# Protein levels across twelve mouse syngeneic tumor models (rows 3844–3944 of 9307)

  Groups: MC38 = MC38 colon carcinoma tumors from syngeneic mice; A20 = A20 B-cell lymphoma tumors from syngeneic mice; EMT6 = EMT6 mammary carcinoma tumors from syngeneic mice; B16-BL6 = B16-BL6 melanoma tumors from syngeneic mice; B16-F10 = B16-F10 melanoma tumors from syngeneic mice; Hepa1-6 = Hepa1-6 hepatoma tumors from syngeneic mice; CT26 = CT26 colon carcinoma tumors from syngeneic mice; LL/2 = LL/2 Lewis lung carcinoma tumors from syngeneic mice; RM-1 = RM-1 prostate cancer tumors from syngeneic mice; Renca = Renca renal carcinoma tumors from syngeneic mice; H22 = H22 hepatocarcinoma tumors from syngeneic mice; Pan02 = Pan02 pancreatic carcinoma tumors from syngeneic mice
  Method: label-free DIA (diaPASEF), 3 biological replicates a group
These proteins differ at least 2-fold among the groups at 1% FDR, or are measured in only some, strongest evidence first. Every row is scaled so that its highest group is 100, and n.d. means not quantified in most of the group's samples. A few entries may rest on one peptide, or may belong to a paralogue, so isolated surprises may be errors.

| gene name | protein name | MC38 | A20 | EMT6 | B16-BL6 | B16-F10 | Hepa1-6 | CT26 | LL/2 | RM-1 | Renca | H22 | Pan02 |
| --- | --- | --- | --- | --- | --- | --- | --- | --- | --- | --- | --- | --- | --- |
| Tiprl | TIP41-like protein | 42 | 71 | 58 | 44 | 29 | 100 | 95 | 71 | 63 | 88 | 87 | 68 |
| Ndufa7 | NADH dehydrogenase [ubiquinone] 1 alpha subcomplex subunit 7 | 54 | 47 | 35 | 54 | 100 | 27 | 54 | 38 | 38 | 73 | 20 | 43 |
| Eif5a2 | Eukaryotic translation initiation factor 5A-2 | 87 | 100 | 20 | 77 | 62 | 14 | 9 | 22 | 39 | 45 | 16 | 29 |
| Sh3bgrl2 | SH3 domain-binding glutamic acid-rich-like protein 2 | 15 | 10 | 16 | 9 | 13 | 100 | 15 | 28 | 47 | 15 | 11 | 17 |
| Llph | Protein LLP homolog | 61 | 64 | 46 | 59 | 41 | 13 | 24 | 77 | 100 | 56 | 29 | 13 |
| Nit2 | Omega-amidase NIT2 | 100 | 30 | 56 | 51 | 30 | 95 | 40 | 59 | 58 | 67 | 90 | 73 |
| Nol7 | U3 small nucleolar RNA-associated protein NOL7 | 58 | 100 | 32 | 48 | 62 | 23 | 41 | 70 | 80 | 38 | 55 | 19 |
| Usp40 | Ubiquitin carboxyl-terminal hydrolase 40 | 49 | 36 | 37 | 66 | 72 | 64 | 57 | 70 | 59 | 73 | 33 | 100 |
| Mapk1ip1l | MAPK-interacting and spindle-stabilizing protein-like | 20 | 39 | 32 | 77 | 34 | 51 | 23 | 16 | 100 | 21 | 15 | 31 |
| Ncbp3 | Nuclear cap-binding protein subunit 3 | 38 | 67 | 31 | 70 | 83 | 47 | 27 | 41 | 100 | 47 | 36 | 36 |
| Pde6d | Retinal rod rhodopsin-sensitive cGMP 3',5'-cyclic phosphodiesterase subunit delta | 25 | 58 | 66 | 76 | 52 | 38 | 71 | 100 | 49 | 41 | 94 | 82 |
| Araf | Serine/threonine-protein kinase A-Raf | 65 | 84 | 44 | 84 | 78 | 100 | 87 | 78 | 79 | 100 | 30 | 67 |
| Chchd3 | MICOS complex subunit Mic19 | 31 | 27 | 28 | 83 | 100 | 29 | 42 | 57 | 24 | 33 | 37 | 26 |
| Zdhhc5 | Palmitoyltransferase ZDHHC5 | 25 | 28 | 52 | 63 | 100 | 44 | 68 | 35 | 80 | 37 | 57 | 32 |
| Bud23 | 18S rRNA (guanine-N(7))-methyltransferase | 41 | 100 | 30 | 29 | 24 | 19 | 37 | 36 | 35 | 24 | 38 | 27 |
| Itpripl1 | Inositol 1,4,5-trisphosphate receptor-interacting protein-like 1 | 28 | 35 | 39 | 21 | 34 | 40 | 24 | 89 | 100 | 45 | 22 | 33 |
| Celsr3 | Cadherin EGF LAG seven-pass G-type receptor 3 | 35 | 24 | 50 | 100 | 97 | 27 | 29 | 18 | 37 | 51 | 43 | 68 |
| Slc25a34 | Solute carrier family 25 member 34 | 31 | 31 | 34 | 100 | 78 | 13 | 39 | 44 | 26 | 38 | 16 | 30 |
| Ddx39b | Spliceosome RNA helicase Ddx39b | 48 | 100 | 50 | 33 | 34 | 55 | 52 | 61 | 81 | 41 | 32 | 57 |
| Col16a1 | Collagen alpha-1(XVI) chain | 23 | n.d. | 100 | 25 | 18 | 10 | 37 | 54 | 40 | 31 | 24 | 18 |
| Klra2 | Killer cell lectin-like receptor 2 | 48 | 18 | 50 | n.d. | n.d. | 23 | 100 | 31 | 18 | 7 | 50 | 77 |
| Ipo8 | Importin-8 | 88 | 56 | 47 | 88 | 58 | 52 | 25 | 100 | 46 | 31 | 84 | 49 |
| Sec23a | Protein transport protein Sec23A | 68 | 29 | 74 | 39 | 33 | 57 | 35 | 66 | 70 | 47 | 49 | 100 |
| Msra | Mitochondrial peptide methionine sulfoxide reductase | 54 | 26 | 55 | 30 | 26 | 31 | 100 | 40 | 39 | 37 | 35 | 69 |
| Cul3 | Cullin-3 | 66 | 44 | 30 | 75 | 54 | 100 | 66 | 94 | 72 | 76 | 75 | 74 |
| Phf8 | Histone lysine demethylase PHF8 | 58 | 100 | 47 | 25 | 25 | 41 | 47 | 63 | 41 | 38 | 70 | 41 |
| Hexim1 | Protein HEXIM1 | 20 | 29 | 26 | 45 | 46 | 38 | 25 | 37 | 100 | 48 | 100 | 38 |
| Nifk | MKI67 FHA domain-interacting nucleolar phosphoprotein | 55 | 88 | 36 | 78 | 100 | 26 | 34 | 60 | 77 | 29 | 23 | 22 |
| Dnmbp | Dynamin-binding protein | 67 | 40 | 92 | 48 | 47 | 51 | 100 | 24 | 76 | 100 | 69 | 83 |
| C1qtnf3 | Complement C1q tumor necrosis factor-related protein 3 | 11 | n.d. | 45 | 2 | 13 | 4 | 4 | 3 | n.d. | 11 | 13 | 100 |
| Atp11b | Phospholipid-transporting ATPase IF | 18 | 57 | 49 | 40 | 41 | 44 | 59 | 70 | 46 | 55 | 100 | 31 |
| Ei24 | Etoposide-induced protein 2.4 | 39 | 52 | 41 | 89 | 100 | 39 | 32 | 58 | 33 | 34 | 22 | 61 |
| Rpf1 | Ribosome production factor 1 | 46 | 100 | 36 | 54 | 93 | 23 | 46 | 64 | 66 | 23 | 18 | 25 |
| Reep1 | Receptor expression-enhancing protein 1 | n.d. | 17 | 30 | 40 | 51 | 15 | 19 | 87 | 100 | 50 | 19 | 24 |
| Efnb1 | Ephrin-B1 | 21 | 88 | 67 | 42 | 33 | 79 | 22 | 41 | 20 | 26 | 30 | 100 |
| Smu1 | WD40 repeat-containing protein SMU1 | 56 | 97 | 37 | 42 | 56 | 38 | 42 | 49 | 57 | 31 | 100 | 38 |
| Nubp1 | Cytosolic Fe-S cluster assembly factor NUBP1 | 53 | 55 | 37 | 48 | 36 | 71 | 47 | 35 | 30 | 100 | 56 | 39 |
| Gtf2e1 | General transcription factor IIE subunit 1 | 66 | 100 | 34 | 48 | 43 | 31 | 28 | 41 | 51 | 38 | 47 | 24 |
| Snx17 | Sorting nexin-17 | 57 | 37 | 66 | 34 | 28 | 47 | 52 | 75 | 49 | 57 | 37 | 100 |
| Ccdc137 | Coiled-coil domain-containing protein 137 | 31 | 49 | 23 | 60 | 79 | 34 | 15 | 29 | 100 | 40 | 55 | 27 |
| Nol4l | Nucleolar protein 4-like | 5 | n.d. | 12 | 14 | 20 | 100 | n.d. | 11 | 41 | 4 | 16 | 9 |
| Arpc3 | Actin-related protein 2/3 complex subunit 3 | 58 | 64 | 84 | 46 | 31 | 100 | 59 | 57 | 57 | 66 | 86 | 100 |
| Serbp1 | SERPINE1 mRNA-binding protein 1 | 30 | 31 | 45 | 82 | 59 | 55 | 51 | 39 | 86 | 52 | 100 | 19 |
| Psd4 | PH and SEC7 domain-containing protein 4 | 43 | 93 | 45 | 21 | n.d. | 46 | 33 | 100 | 22 | 44 | 36 | 50 |
| Smurf2 | E3 ubiquitin-protein ligase SMURF2 | 100 | 26 | 52 | 47 | 54 | 70 | 29 | 37 | 43 | 51 | 34 | 52 |
| Sp100 | Nuclear autoantigen Sp-100 | 56 | 97 | 77 | 26 | 16 | 59 | 81 | 62 | 64 | 44 | 53 | 100 |
| Ppie | Peptidyl-prolyl cis-trans isomerase E | 48 | 100 | 33 | 34 | 50 | 54 | 43 | 49 | 55 | 34 | 44 | 31 |
| Clcn7 | H(+)/Cl(-) exchange transporter 7 | 41 | 33 | 32 | 54 | 100 | 21 | 36 | 44 | 22 | 89 | 34 | 28 |
| Sec22b | Vesicle-trafficking protein SEC22b | 52 | 39 | 69 | 72 | 100 | 47 | 69 | 78 | 95 | 61 | 26 | 54 |
| Trmt5 | tRNA (guanine(37)-N(1))-methyltransferase | 41 | 34 | 27 | 36 | 27 | 59 | 33 | 100 | 55 | 39 | 29 | 60 |
| Agpat5 | 1-acyl-sn-glycerol-3-phosphate acyltransferase epsilon | 36 | 48 | 29 | 75 | 100 | 36 | 32 | 40 | 30 | 40 | 21 | 24 |
| Hadhb | Trifunctional enzyme subunit beta, mitochondrial | 39 | 71 | 39 | 100 | 78 | 31 | 39 | 44 | 33 | 32 | 29 | 45 |
| Atp2b2 | Plasma membrane calcium-transporting ATPase 2 | 47 | 14 | 13 | 58 | 26 | n.d. | 100 | 10 | 53 | 15 | 10 | 21 |
| P04940 | Ig kappa chain V-VI region NQ2-17.4.1 | 10 | 5 | 28 | 5 | 4 | 14 | 9 | 15 | 6 | 9 | 100 | 33 |
| Rragd | Ras-related GTP-binding protein D | 58 | 52 | 58 | 96 | 100 | 47 | 47 | 52 | 32 | 86 | 40 | 47 |
| Septin2 | Septin-2 | 66 | 26 | 84 | 55 | 39 | 83 | 80 | 83 | 100 | 58 | 71 | 95 |
| Cnot6 | CCR4-NOT transcription complex subunit 6 | 27 | 53 | 47 | 100 | 81 | 70 | 21 | 41 | 71 | 37 | 42 | 51 |
| Piwil4 | Piwi-like protein 4 | n.d. | 100 | 83 | n.d. | n.d. | n.d. | 30 | 5 | n.d. | 90 | 17 | n.d. |
| Uqcc2 | Ubiquinol-cytochrome c reductase complex assembly factor 2 | 53 | 45 | 34 | 50 | 59 | 38 | 48 | 44 | 53 | 100 | 44 | 22 |
| Dhx30 | ATP-dependent RNA helicase DHX30 | 41 | 96 | 38 | 73 | 100 | 44 | 53 | 98 | 69 | 40 | 39 | 45 |
| Gtpbp10 | GTP-binding protein 10 | 28 | 72 | 41 | 89 | 100 | 19 | 14 | 49 | 30 | 42 | 32 | 49 |
| Lifr | Leukemia inhibitory factor receptor | 20 | 26 | 66 | 37 | 33 | 69 | 39 | 18 | 20 | 19 | 100 | 49 |
| Acat2 | Acetyl-CoA acetyltransferase, cytosolic | 35 | 54 | 47 | 85 | 53 | 22 | 83 | 100 | 40 | 69 | 87 | 49 |
| Cdca5 | Sororin | 32 | 100 | 20 | 23 | 29 | 24 | 48 | 51 | 36 | 19 | 62 | 19 |
| Adar | Double-stranded RNA-specific adenosine deaminase | 34 | 36 | 37 | 24 | 28 | 29 | 35 | 35 | 100 | 26 | 30 | 31 |
| Kiaa0319l | Dyslexia-associated protein KIAA0319-like protein | 47 | 31 | 46 | 87 | 100 | 33 | 29 | 51 | 40 | 71 | 53 | 28 |
| Pik3ca | Phosphatidylinositol 4,5-bisphosphate 3-kinase catalytic subunit alpha isoform | 38 | 30 | 86 | 61 | 60 | 100 | 52 | 60 | 95 | 78 | 51 | 60 |
| Enc1 | Ectoderm-neural cortex protein 1 | 31 | n.d. | 48 | 26 | 31 | 70 | 18 | 24 | 11 | 18 | 28 | 100 |
| Rrp12 | RRP12-like protein | 42 | 100 | 32 | 37 | 48 | 44 | 53 | 50 | 41 | 25 | 38 | 27 |
| Nudc | Nuclear migration protein nudC | 42 | 100 | 49 | 49 | 27 | 39 | 44 | 57 | 47 | 48 | 82 | 34 |
| Arrdc1 | Arrestin domain-containing protein 1 | 31 | 100 | 54 | 30 | 28 | 68 | 56 | 53 | 26 | 55 | 96 | 38 |
| Amotl2 | Angiomotin-like protein 2 | 44 | n.d. | 73 | 17 | 30 | 70 | 59 | 43 | 33 | 100 | 70 | 90 |
| Ybx3 | Y-box-binding protein 3 | 38 | 30 | 27 | 85 | 100 | 36 | 42 | 36 | 72 | 39 | 85 | 27 |
| Cep170 | Centrosomal protein of 170 kDa | 30 | 26 | 68 | 45 | 42 | 68 | 64 | 62 | 100 | 59 | 64 | 48 |
| Rps6ka5 | Ribosomal protein S6 kinase alpha-5 | 46 | 81 | 61 | 31 | 22 | 39 | 72 | 51 | 33 | 41 | 59 | 100 |
| Atf6 | Cyclic AMP-dependent transcription factor ATF-6 alpha | 41 | 22 | 34 | 26 | 100 | 22 | 68 | 36 | 71 | 49 | 28 | 19 |
| Slc36a4 | Neutral amino acid uniporter 4 | 60 | 74 | 61 | 60 | 100 | 27 | 72 | 43 | 33 | 15 | 14 | 30 |
| Mical3 | [F-actin]-monooxygenase MICAL3 | 37 | 24 | 62 | 100 | 74 | 84 | 27 | 31 | 42 | 57 | 41 | 67 |
| Emc4 | ER membrane protein complex subunit 4 | 60 | 39 | 29 | 69 | 100 | 27 | 58 | 38 | 36 | 33 | 36 | 34 |
| Ttc5 | Tetratricopeptide repeat protein 5 | 39 | 100 | 43 | 40 | 33 | 30 | 31 | 26 | 30 | 33 | 49 | 37 |
| Dis3 | Exosome complex exonuclease RRP44 | 41 | 100 | 37 | 27 | 32 | 40 | 36 | 46 | 57 | 28 | 52 | 38 |
| Ccnh | Cyclin-H | 48 | 100 | 42 | 30 | 34 | 62 | 42 | 51 | 61 | 37 | 86 | 33 |
| Nub1 | NEDD8 ultimate buster 1 | 45 | 100 | 82 | 39 | 36 | 52 | 42 | 72 | 64 | 29 | 61 | 51 |
| P01630 | Ig kappa chain V-II region 7S34.1 | 7 | 7 | 46 | 13 | 20 | 31 | 21 | 15 | 16 | 20 | 100 | 30 |
| Tcf4 | Transcription factor 4 | 17 | 100 | 40 | 27 | 37 | 76 | 72 | 30 | 85 | 26 | 36 | 42 |
| Coq5 | 2-methoxy-6-polyprenyl-1,4-benzoquinol methylase, mitochondrial | 44 | 100 | 34 | 63 | 78 | 44 | 72 | 41 | 33 | 26 | 59 | 28 |
| Daglb | Diacylglycerol lipase-beta | 73 | 69 | 58 | 72 | 76 | 43 | 37 | 100 | 21 | 38 | 60 | 86 |
| Opa1 | Dynamin-like GTPase OPA1, mitochondrial | 77 | 66 | 38 | 100 | 98 | 52 | 60 | 62 | 45 | 62 | 26 | 42 |
| Desi2 | Deubiquitinase DESI2 | 85 | 39 | 49 | 15 | 27 | 51 | 42 | 100 | 93 | 29 | 37 | 38 |
| Acsl1 | Long-chain-fatty-acid--CoA ligase 1 | 25 | 32 | 19 | 22 | 29 | 100 | 15 | 24 | 12 | 19 | 28 | 28 |
| Rab11fip2 | Rab11 family-interacting protein 2 | 28 | 23 | 45 | 34 | 60 | 12 | 28 | 27 | 24 | 25 | 16 | 100 |
| Rab9a | Ras-related protein Rab-9A | 100 | 59 | 48 | 45 | 44 | 51 | 61 | 81 | 41 | 86 | 74 | 31 |
| Grwd1 | Glutamate-rich WD repeat-containing protein 1 | 66 | 100 | 46 | 44 | 54 | 50 | 71 | 45 | 70 | 42 | 85 | 28 |
| Cma1 | Chymase | 8 | n.d. | 24 | n.d. | n.d. | 100 | 53 | n.d. | n.d. | n.d. | 72 | 49 |
| Ncoa3 | Nuclear receptor coactivator 3 | 31 | 47 | 32 | 26 | 24 | 100 | 47 | 46 | 49 | 51 | 79 | 33 |
| Ebag9 | Receptor-binding cancer antigen expressed on SiSo cells | 55 | 25 | 51 | 54 | 100 | 23 | 51 | 26 | 45 | 38 | 28 | 25 |
| Txlng | Gamma-taxilin | 92 | 99 | 48 | 32 | 26 | 71 | 38 | 63 | 48 | 85 | 100 | 45 |
| Bgn | Biglycan | 18 | 15 | 69 | 24 | 33 | 30 | 12 | 12 | 18 | 25 | 94 | 100 |
| Ogg1 | N-glycosylase/DNA lyase | 46 | 75 | 66 | 92 | 50 | 36 | 100 | 49 | 65 | 70 | 21 | 51 |
| Akap12 | A-kinase anchor protein 12 | 18 | 24 | 51 | 30 | 38 | 50 | 27 | 19 | 23 | 100 | 30 | 41 |
| Calcoco1 | Calcium-binding and coiled-coil domain-containing protein 1 | 49 | 37 | 73 | 71 | 94 | 56 | 59 | 28 | 47 | 100 | 49 | 37 |